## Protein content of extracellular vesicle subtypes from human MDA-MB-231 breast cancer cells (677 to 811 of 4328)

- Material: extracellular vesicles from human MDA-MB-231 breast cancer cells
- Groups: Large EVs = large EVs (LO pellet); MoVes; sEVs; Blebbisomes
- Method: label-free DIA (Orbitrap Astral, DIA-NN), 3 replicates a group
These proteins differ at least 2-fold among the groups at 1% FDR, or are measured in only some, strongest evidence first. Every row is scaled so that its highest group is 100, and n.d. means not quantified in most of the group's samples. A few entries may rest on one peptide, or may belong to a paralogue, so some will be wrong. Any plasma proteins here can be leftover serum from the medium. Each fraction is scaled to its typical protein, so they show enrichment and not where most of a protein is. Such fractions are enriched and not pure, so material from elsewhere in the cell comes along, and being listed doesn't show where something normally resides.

Gene name	Large EVs	MoVes	sEVs	Blebbisomes
HP1BP3	14	5	100	11
SRSF2	19	6	100	18
SRL	100	n.d.	<1	n.d.
UNC80	100	5	14	4
SACM1L	69	100	12	89
KIF14	10	59	8	100
IGFBP3	100	13	15	6
GPN3	100	11	59	8
CCN1	10	14	100	11
CPT2	18	100	9	50
AMFR	40	100	3	56
NOA1	28	100	4	53
NOLC1	100	4	29	7
SAA4	100	n.d.	25	5
BCAP31	100	36	11	58
IGLL5	100	9	22	3
MTA2	26	10	100	17
RDH13	58	100	7	66
SPARC	100	12	8	5
TMEM68	48	100	3	37
PDPR	24	100	10	48
CNTNAP1	43	100	3	27
OAT	19	100	10	34
G6PC3	47	100	3	67
ALDH3A2	31	100	9	72
RPS19	100	26	10	40
SRPX	34	13	100	7
SLC33A1	90	100	9	49
UNG	20	100	7	60
POLG2	24	100	4	60
PDP1	17	100	8	47
HMGCL	16	100	6	36
SMYD5	100	18	10	12
MRM1	12	100	4	57
SCCPDH	40	62	10	100
MRPL27	33	100	2	57
TSG101	15	12	100	13
FUT8	44	100	12	23
OTULINL	100	65	6	61
IDH3B	51	100	9	43
APOE	100	10	28	8
SMIM12	21	100	3	62
SARS2	19	100	10	61
MARCKS	9	30	100	25
ILVBL	100	88	12	99
GUF1	29	100	9	53
CYP20A1	100	84	10	91
PLS3	78	100	15	55
POMGNT2	79	100	7	46
FASTKD5	22	100	6	45
COMP	100	7	58	n.d.
H3C15	19	11	100	12
TMBIM6	35	100	3	40
DARS1	14	21	100	29
KCNH2	54	100	6	67
DBT	42	100	5	67
TUSC3	43	100	4	35
ISCA2	34	100	5	32
LAMC1	100	37	93	13
MRPS17	34	100	5	63
ERGIC3	52	100	11	43
TAMM41	13	100	2	82
PTPMT1	80	100	7	86
PRPF4	14	7	100	11
COQ8A	n.d.	100	9	43
IDH2	86	100	11	31
PGS1	100	53	6	24
PSMC6	13	26	100	29
SF3B4	100	10	36	26
SOS1	100	6	9	6
FADS2	71	92	8	100
VPS37C	12	7	100	10
ASPH	51	100	13	49
FDX2	7	100	n.d.	28
CYB5A	33	100	4	57
TMED9	70	100	11	48
ACAD8	33	100	7	47
SSRP1	48	13	100	31
ALDH1B1	14	100	11	44
SF3A3	100	10	53	18
MITD1	41	12	100	16
MDK	n.d.	1	100	n.d.
RPL36AL	100	n.d.	3	1
PPM1G	100	10	40	15
PBXIP1	86	100	10	78
DNAJB12	47	100	1	35
BCAP29	100	93	10	70
FAM20B	38	100	9	25
SPRYD4	19	100	4	45
PEDS1	65	100	5	54
NEMP1	53	100	6	44
PDK1	99	100	12	41
ALG1	38	90	7	100
XPNPEP3	21	100	4	57
VMA21	100	92	6	84
SOD3	100	11	6	5
NRDC	100	24	13	22
CCPG1	42	100	6	54
TMPO	100	9	38	16
GXYLT1	80	100	8	43
HAX1	26	100	7	76
RBM8A	100	10	7	12
ANXA8L1	100	19	17	11
TSPAN14	19	26	100	15
GOT1	100	41	12	44
FUNDC2	43	100	6	63
PPTC7	39	100	5	37
PRDX5	34	100	13	44
ASNS	11	17	100	13
FBLN1	100	12	65	8
BCCIP	100	9	16	10
NDUFAF5	14	100	7	41
UGT8	58	100	6	49
PRKDC	15	13	100	21
C4A	100	22	86	11
FARSA	11	17	100	28
MDH1	100	54	16	46
CLCC1	43	100	3	39
NME1	100	73	17	66
ST13	100	13	21	20
RTN4IP1	30	100	6	45
BCKDHA	100	96	3	35
MPST	8	100	39	53
NPM1	95	16	100	28
DHX9	24	13	100	24
PRPF19	19	12	100	21
MAOA	25	100	2	51
ABHD12	74	100	10	67
TMED4	63	100	13	43
IARS1	15	24	100	38
LYRM4	17	100	2	59
RDH11	49	84	14	100
PDHA1	30	100	10	46
MRPS5	11	100	3	40
TSPAN9	19	15	100	11